== Phosphosite profiles in human U251 glioblastoma cells treated with the DYRK1A inhibitors leucettine 41 and ALGERNON (rows 1–100 of 1206) ==

Human U251 glioblastoma cells were left untreated or exposed for 72 h to one of two small-molecule inhibitors of DYRK1A, leucettine 41 (L41) or ALGERNON, each at 1 or 10 µM. Phosphopeptides were then enriched and measured. DYRK1A is a dual-specificity kinase involved in cell-cycle control, and the study links its inhibition to impaired anaphase-promoting complex activity, accumulation of cyclin B and activation of CDK1.

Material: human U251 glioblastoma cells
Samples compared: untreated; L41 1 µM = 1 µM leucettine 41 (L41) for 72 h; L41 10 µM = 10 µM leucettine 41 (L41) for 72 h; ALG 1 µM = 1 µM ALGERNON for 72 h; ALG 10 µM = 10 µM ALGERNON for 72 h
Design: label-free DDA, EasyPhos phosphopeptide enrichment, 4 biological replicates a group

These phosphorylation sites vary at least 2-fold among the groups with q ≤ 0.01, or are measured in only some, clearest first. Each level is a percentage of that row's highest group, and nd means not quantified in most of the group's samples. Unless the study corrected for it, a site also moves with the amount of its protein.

Osteopontin (SPP1 S219) [P10451]: untreated = 100, L41 1 µM = 45, L41 10 µM = 6, ALG 1 µM = 66, ALG 10 µM = 52; Remodeling and spacing factor 1 (RSF1 S629) [Q96T23]: untreated = 100, L41 1 µM = 5, L41 10 µM = 86, ALG 1 µM = nd, ALG 10 µM = 34; Myocyte-specific enhancer factor 2C (MEF2C S222) [Q06413]: untreated = 21, L41 1 µM = 61, L41 10 µM = 100, ALG 1 µM = 40, ALG 10 µM = 14; Caldesmon (CALD1 T730) [Q05682]: untreated = 27, L41 1 µM = 23, L41 10 µM = 16, ALG 1 µM = 43, ALG 10 µM = 100; Osteopontin (SPP1 S224) [P10451]: untreated = 95, L41 1 µM = 53, L41 10 µM = 11, ALG 1 µM = 100, ALG 10 µM = 72; Caldesmon (CALD1 S724) [Q05682]: untreated = 31, L41 1 µM = 24, L41 10 µM = 17, ALG 1 µM = 50, ALG 10 µM = 100; Dedicator of cytokinesis protein 10 (DOCK10 S1318) [Q96BY6]: untreated = 31, L41 1 µM = 59, L41 10 µM = 100, ALG 1 µM = 32, ALG 10 µM = 16; Osteopontin (SPP1 S270) [P10451]: untreated = 89, L41 1 µM = 56, L41 10 µM = 15, ALG 1 µM = 100, ALG 10 µM = 76; Transport and Golgi organization protein 1 homolog (MIA3 S407) [Q5JRA6]: untreated = 100, L41 1 µM = 50, L41 10 µM = 9, ALG 1 µM = 83, ALG 10 µM = 49; Insulin-like growth factor-binding protein 5 (IGFBP5 S116) [P24593]: untreated = 47, L41 1 µM = 34, L41 10 µM = 8, ALG 1 µM = 100, ALG 10 µM = 62; Cyclin-dependent kinase inhibitor 1B (CDKN1B S178) [P46527]: untreated = 17, L41 1 µM = 37, L41 10 µM = 100, ALG 1 µM = 15, ALG 10 µM = 16; Protein GOLM2 (GOLM2 S233) [Q6P4E1]: untreated = 100, L41 1 µM = 45, L41 10 µM = 13, ALG 1 µM = 59, ALG 10 µM = 51; Microtubule-associated protein 1A (MAP1A S319 and/or S322) [P78559]: untreated = 56, L41 1 µM = 69, L41 10 µM = 100, ALG 1 µM = 44, ALG 10 µM = 17; Dedicator of cytokinesis protein 10 (DOCK10 S1322) [Q96BY6]: untreated = 33, L41 1 µM = 62, L41 10 µM = 100, ALG 1 µM = 34, ALG 10 µM = 17; T-box transcription factor TBX2 (TBX2 S653 and/or S657) [Q13207]: untreated = 18, L41 1 µM = 33, L41 10 µM = 100, ALG 1 µM = 20, ALG 10 µM = 16; Dual specificity protein kinase CLK1 (CLK1 S140) [P49759]: untreated = 14, L41 1 µM = 46, L41 10 µM = 86, ALG 1 µM = 57, ALG 10 µM = 100; Osteopontin (SPP1 S234) [P10451]: untreated = 89, L41 1 µM = 57, L41 10 µM = 14, ALG 1 µM = 100, ALG 10 µM = 75; Protein GOLM2 (GOLM2 S332) [Q6P4E1]: untreated = 100, L41 1 µM = 24, L41 10 µM = 6, ALG 1 µM = 61, ALG 10 µM = 29; Protein FAM117A (FAM117A S213) [Q9C073]: untreated = 100, L41 1 µM = 42, L41 10 µM = 17, ALG 1 µM = 80, ALG 10 µM = 23; Trans-Golgi network integral membrane protein 2 (TGOLN2 S314) [O43493]: untreated = 100, L41 1 µM = 52, L41 10 µM = 17, ALG 1 µM = 78, ALG 10 µM = 51; U2 snRNP-associated SURP motif-containing protein (U2SURP S932) [O15042]: untreated = 75, L41 1 µM = 3, L41 10 µM = 81, ALG 1 µM = 80, ALG 10 µM = 100; Nucleolar and coiled-body phosphoprotein 1 (NOLC1 T607) [Q14978]: untreated = 40, L41 1 µM = 25, L41 10 µM = 24, ALG 1 µM = 42, ALG 10 µM = 100; Trans-Golgi network integral membrane protein 2 (TGOLN2 S224) [O43493]: untreated = 100, L41 1 µM = 48, L41 10 µM = 16, ALG 1 µM = 59, ALG 10 µM = 45; Rho GTPase-activating protein 29 (ARHGAP29 S949) [Q52LW3]: untreated = 73, L41 1 µM = 38, L41 10 µM = 12, ALG 1 µM = 100, ALG 10 µM = 65; Nucleolar and coiled-body phosphoprotein 1 (NOLC1 T610) [Q14978]: untreated = 40, L41 1 µM = 26, L41 10 µM = 25, ALG 1 µM = 43, ALG 10 µM = 100; Alpha-crystallin B chain (CRYAB S19) [E9PR44]: untreated = 19, L41 1 µM = 48, L41 10 µM = 100, ALG 1 µM = 48, ALG 10 µM = 37; Osteopontin (SPP1 S275 and/or S280) [P10451]: untreated = 97, L41 1 µM = 50, L41 10 µM = 13, ALG 1 µM = 100, ALG 10 µM = 95; Calcyphosin (CAPS S126) [Q13938]: untreated = 44, L41 1 µM = 92, L41 10 µM = 100, ALG 1 µM = 46, ALG 10 µM = 26; Osteopontin (SPP1 S263) [P10451]: untreated = 91, L41 1 µM = 68, L41 10 µM = 20, ALG 1 µM = 100, ALG 10 µM = 87; Gap junction alpha-1 protein (GJA1 S365) [P17302]: untreated = 100, L41 1 µM = 37, L41 10 µM = 15, ALG 1 µM = 84, ALG 10 µM = 84.
Protein GOLM2 (GOLM2 S328) [Q6P4E1]: untreated = 100, L41 1 µM = 26, L41 10 µM = 8, ALG 1 µM = 51, ALG 10 µM = 31; Zyxin (ZYX T270) [Q15942]: untreated = 41, L41 1 µM = 28, L41 10 µM = 27, ALG 1 µM = 44, ALG 10 µM = 100; Single-stranded DNA-binding protein 2 (SSBP2 S321) [P81877]: untreated = 66, L41 1 µM = 83, L41 10 µM = 100, ALG 1 µM = 36, ALG 10 µM = 21; DNA-directed RNA polymerase I subunit RPA34 (POLR1G S285) [O15446]: untreated = 42, L41 1 µM = 24, L41 10 µM = 22, ALG 1 µM = 42, ALG 10 µM = 100; Gap junction alpha-1 protein (GJA1 S364) [P17302]: untreated = 100, L41 1 µM = 37, L41 10 µM = 15, ALG 1 µM = 75, ALG 10 µM = 73; Microtubule cross-linking factor 1 (MTCL1 T1675 and/or S1679) [Q9Y4B5]: untreated = nd, L41 1 µM = 6, L41 10 µM = nd, ALG 1 µM = nd, ALG 10 µM = 100; Chromodomain-helicase-DNA-binding protein 4 (CHD4 T1553) [Q14839]: untreated = 90, L41 1 µM = 91, L41 10 µM = 100, ALG 1 µM = 63, ALG 10 µM = 15; TP53-binding protein 1 (TP53BP1 S523) [Q12888]: untreated = 73, L41 1 µM = 94, L41 10 µM = 100, ALG 1 µM = 67, ALG 10 µM = 25; Liprin-beta-1 (PPFIBP1 S794) [Q86W92]: untreated = 64, L41 1 µM = 36, L41 10 µM = 33, ALG 1 µM = 20, ALG 10 µM = 100; Homeobox protein DLX-6 (DLX6 S130) [P56179]: untreated = 16, L41 1 µM = 27, L41 10 µM = 100, ALG 1 µM = 11, ALG 10 µM = nd; Protein Niban 1 (NIBAN1 S926) [Q9BZQ8]: untreated = 51, L41 1 µM = 36, L41 10 µM = 20, ALG 1 µM = 60, ALG 10 µM = 100; Hepatocyte growth factor receptor (MET S990) [P08581]: untreated = 100, L41 1 µM = 34, L41 10 µM = 13, ALG 1 µM = 79, ALG 10 µM = 56; Protein GOLM2 (GOLM2 S366) [Q6P4E1]: untreated = 100, L41 1 µM = 21, L41 10 µM = 10, ALG 1 µM = 71, ALG 10 µM = 46; Lamina-associated polypeptide 2, isoform alpha (TMPO T74) [P42166]: untreated = 81, L41 1 µM = 100, L41 10 µM = 60, ALG 1 µM = 57, ALG 10 µM = 12; Protein GOLM2 (GOLM2 S374) [Q6P4E1]: untreated = 100, L41 1 µM = 32, L41 10 µM = 16, ALG 1 µM = 76, ALG 10 µM = 50; Serine/arginine repetitive matrix protein 1 (SRRM1 S532) [Q8IYB3]: untreated = nd, L41 1 µM = 3, L41 10 µM = 100, ALG 1 µM = 63, ALG 10 µM = 12; High mobility group protein HMG-I/HMG-Y (HMGA1 T53) [P17096]: untreated = 55, L41 1 µM = 28, L41 10 µM = 27, ALG 1 µM = 45, ALG 10 µM = 100; PDZ and LIM domain protein 5 (PDLIM5 S313) [Q96HC4]: untreated = 40, L41 1 µM = 32, L41 10 µM = 25, ALG 1 µM = 48, ALG 10 µM = 100; Symplekin (SYMPK T1257) [Q92797]: untreated = 75, L41 1 µM = 89, L41 10 µM = 100, ALG 1 µM = 72, ALG 10 µM = 21; Integrin alpha-5 (ITGA5 S127) [P08648]: untreated = 100, L41 1 µM = 54, L41 10 µM = 18, ALG 1 µM = 87, ALG 10 µM = 65; Opioid growth factor receptor (OGFR S577) [Q9NZT2]: untreated = 96, L41 1 µM = 100, L41 10 µM = 100, ALG 1 µM = 56, ALG 10 µM = 19; Rho GTPase-activating protein 29 (ARHGAP29 S913) [Q52LW3]: untreated = 66, L41 1 µM = 52, L41 10 µM = 25, ALG 1 µM = 100, ALG 10 µM = 98; Eukaryotic translation initiation factor 4 gamma 1 (EIF4G1 S704) [Q04637]: untreated = 80, L41 1 µM = 100, L41 10 µM = 90, ALG 1 µM = 62, ALG 10 µM = 26; G-protein coupled receptor family C group 5 member B (GPRC5B S354) [Q9NZH0]: untreated = 31, L41 1 µM = 52, L41 10 µM = 100, ALG 1 µM = 41, ALG 10 µM = 23; Catenin beta-1 (CTNNB1 S191) [P35222]: untreated = 100, L41 1 µM = 83, L41 10 µM = 54, ALG 1 µM = 83, ALG 10 µM = 26; TNF receptor-associated factor 1 (TRAF1 S66) [Q13077]: untreated = 59, L41 1 µM = 39, L41 10 µM = 27, ALG 1 µM = 68, ALG 10 µM = 100; Zyxin (ZYX S344) [Q15942]: untreated = 52, L41 1 µM = 39, L41 10 µM = 33, ALG 1 µM = 59, ALG 10 µM = 100; Nectin-3 (NECTIN3 S465) [Q9NQS3]: untreated = 47, L41 1 µM = 20, L41 10 µM = 23, ALG 1 µM = 43, ALG 10 µM = 100; Microtubule-associated protein 2 (MAP2 S285) [P11137]: untreated = 14, L41 1 µM = 66, L41 10 µM = 74, ALG 1 µM = 100, ALG 10 µM = nd; Myb-binding protein 1A (MYBBP1A S1290) [Q9BQG0]: untreated = 39, L41 1 µM = 32, L41 10 µM = 23, ALG 1 µM = 41, ALG 10 µM = 100.
Nestin (NES S325) [P48681]: untreated = 53, L41 1 µM = 40, L41 10 µM = 27, ALG 1 µM = 59, ALG 10 µM = 100; Rho GTPase-activating protein 29 (ARHGAP29 S499) [Q52LW3]: untreated = 77, L41 1 µM = 57, L41 10 µM = 22, ALG 1 µM = 95, ALG 10 µM = 100; TBC1 domain family member 5 (TBC1D5 S554) [Q92609]: untreated = 89, L41 1 µM = 81, L41 10 µM = 9, ALG 1 µM = 100, ALG 10 µM = 87; Nucleolar and coiled-body phosphoprotein 1 (NOLC1 S643) [Q14978]: untreated = 50, L41 1 µM = 27, L41 10 µM = 26, ALG 1 µM = 41, ALG 10 µM = 100; Protein Niban 2 (NIBAN2 S646) [Q96TA1]: untreated = 78, L41 1 µM = 55, L41 10 µM = 6, ALG 1 µM = 99, ALG 10 µM = 100; Nucleophosmin (NPM1 T199) [P06748]: untreated = 40, L41 1 µM = 28, L41 10 µM = 31, ALG 1 µM = 43, ALG 10 µM = 100; Cordon-bleu protein-like 1 (COBLL1 S911) [Q53SF7]: untreated = 21, L41 1 µM = 31, L41 10 µM = 29, ALG 1 µM = 45, ALG 10 µM = 100; Nucleosome-remodeling factor subunit BPTF (BPTF S572) [Q12830]: untreated = 98, L41 1 µM = 100, L41 10 µM = 93, ALG 1 µM = 66, ALG 10 µM = 25; Rho GTPase-activating protein 29 (ARHGAP29 S1029) [Q52LW3]: untreated = 71, L41 1 µM = 54, L41 10 µM = 25, ALG 1 µM = 88, ALG 10 µM = 100; Neuropeptide Y receptor type 1 (NPY1R S368) [P25929]: untreated = 43, L41 1 µM = 100, L41 10 µM = 89, ALG 1 µM = 60, ALG 10 µM = 28; 2-oxoisovalerate dehydrogenase subunit alpha, mitochondrial (BCKDHA S347) [P12694]: untreated = 21, L41 1 µM = 44, L41 10 µM = 100, ALG 1 µM = 29, ALG 10 µM = 14; Vesicle-trafficking protein SEC22b (SEC22B S137) [O75396]: untreated = 56, L41 1 µM = 37, L41 10 µM = 28, ALG 1 µM = 34, ALG 10 µM = 100; CTP synthase 1 (CTPS1 S571) [P17812]: untreated = 65, L41 1 µM = 58, L41 10 µM = 15, ALG 1 µM = 100, ALG 10 µM = 84; Microtubule-associated protein (MAPT S717) [P10636]: untreated = 52, L41 1 µM = 82, L41 10 µM = 100, ALG 1 µM = 57, ALG 10 µM = 24; Mitogen-activated protein kinase kinase kinase kinase 4 (MAP4K4 S900) [O95819]: untreated = 51, L41 1 µM = 35, L41 10 µM = 34, ALG 1 µM = 23, ALG 10 µM = 100; Dystonin (DST S2491) [Q03001]: untreated = 66, L41 1 µM = 36, L41 10 µM = 20, ALG 1 µM = 66, ALG 10 µM = 100; Sorbin and SH3 domain-containing protein 2 (SORBS2 S157) [O94875]: untreated = 38, L41 1 µM = 31, L41 10 µM = 25, ALG 1 µM = 52, ALG 10 µM = 100; Hepatocyte growth factor receptor (MET S1000) [P08581]: untreated = 89, L41 1 µM = 50, L41 10 µM = 23, ALG 1 µM = 82, ALG 10 µM = 100; Signal-induced proliferation-associated 1-like protein 1 (SIPA1L1 S255) [O43166]: untreated = 54, L41 1 µM = 73, L41 10 µM = 100, ALG 1 µM = 47, ALG 10 µM = 29; WD repeat-containing protein 43 (WDR43 S431) [Q15061]: untreated = 46, L41 1 µM = 30, L41 10 µM = 27, ALG 1 µM = 44, ALG 10 µM = 100; Chromodomain-helicase-DNA-binding protein 3 (CHD3 S1605) [Q12873]: untreated = 85, L41 1 µM = 100, L41 10 µM = 94, ALG 1 µM = 69, ALG 10 µM = 31; Myocyte-specific enhancer factor 2C (MEF2C S240) [Q06413]: untreated = 22, L41 1 µM = 79, L41 10 µM = 100, ALG 1 µM = 58, ALG 10 µM = nd; G-protein coupled receptor family C group 5 member B (GPRC5B S362) [Q9NZH0]: untreated = 37, L41 1 µM = 65, L41 10 µM = 100, ALG 1 µM = 52, ALG 10 µM = 24; Catenin alpha-2 (CTNNA2 S640) [P26232]: untreated = 45, L41 1 µM = 65, L41 10 µM = 100, ALG 1 µM = 45, ALG 10 µM = 29; Dystonin (DST S2671) [Q03001]: untreated = 36, L41 1 µM = 34, L41 10 µM = 27, ALG 1 µM = 42, ALG 10 µM = 100; Nucleolin (NCL T76) [P19338]: untreated = 36, L41 1 µM = 28, L41 10 µM = 33, ALG 1 µM = 41, ALG 10 µM = 100; LIM domain and actin-binding protein 1 (LIMA1 S698) [Q9UHB6]: untreated = 73, L41 1 µM = 49, L41 10 µM = 34, ALG 1 µM = 65, ALG 10 µM = 100; Microtubule-associated protein 1B (MAP1B S91) [P46821]: untreated = 100, L41 1 µM = 63, L41 10 µM = 25, ALG 1 µM = 84, ALG 10 µM = 40; Vacuolar protein sorting-associated protein 51 homolog (VPS51 S10) [Q9UID3]: untreated = 100, L41 1 µM = 12, L41 10 µM = 10, ALG 1 µM = 10, ALG 10 µM = 12; SWI/SNF complex subunit SMARCC2 (SMARCC2 S347) [Q8TAQ2]: untreated = 73, L41 1 µM = 96, L41 10 µM = 100, ALG 1 µM = 61, ALG 10 µM = 33.
LIM and calponin homology domains-containing protein 1 (LIMCH1 T215) [Q9UPQ0]: untreated = 98, L41 1 µM = 100, L41 10 µM = 57, ALG 1 µM = 67, ALG 10 µM = 27; Sequestosome-1 (SQSTM1 S366) [Q13501]: untreated = 12, L41 1 µM = 100, L41 10 µM = 77, ALG 1 µM = 48, ALG 10 µM = 75; Symplekin (SYMPK S1259) [Q92797]: untreated = 76, L41 1 µM = 85, L41 10 µM = 100, ALG 1 µM = 75, ALG 10 µM = 27; Mitogen-activated protein kinase 1 (MAPK1 T185) [P28482]: untreated = 31, L41 1 µM = 35, L41 10 µM = 54, ALG 1 µM = 100, ALG 10 µM = 26; Opioid growth factor receptor (OGFR T521) [Q9NZT2]: untreated = 96, L41 1 µM = 100, L41 10 µM = 89, ALG 1 µM = 74, ALG 10 µM = 31; Tumor protein D54 (TPD52L2 S12) [O43399]: untreated = 44, L41 1 µM = 30, L41 10 µM = 33, ALG 1 µM = 46, ALG 10 µM = 100; Macrophage colony-stimulating factor 1 (CSF1 S533) [P09603]: untreated = 80, L41 1 µM = 100, L41 10 µM = 50, ALG 1 µM = 84, ALG 10 µM = 28; Triosephosphate isomerase (TPI1 S21) [P60174]: untreated = 81, L41 1 µM = 52, L41 10 µM = 40, ALG 1 µM = 22, ALG 10 µM = 100; Vinculin (VCL S579) [P18206]: untreated = 61, L41 1 µM = 100, L41 10 µM = 92, ALG 1 µM = 65, ALG 10 µM = 32; Erbin (ERBIN S642) [Q96RT1]: untreated = 31, L41 1 µM = 61, L41 10 µM = 100, ALG 1 µM = 41, ALG 10 µM = 30.

Several osteopontin (SPP1) phosphosites are lowest with 10 µM leucettine 41, whereas sites on CDKN1B (S178), TBX2 and MEF2C peak under that treatment. With 10 µM ALGERNON, sites on NOLC1, the condensin subunit NCAPH and the CDK target RB1 S795 are highest, consistent with the increased CDK1 activity the study attributes to DYRK1A inhibition. Changes seen with only one compound or dose may reflect inhibition of kinases other than DYRK1A.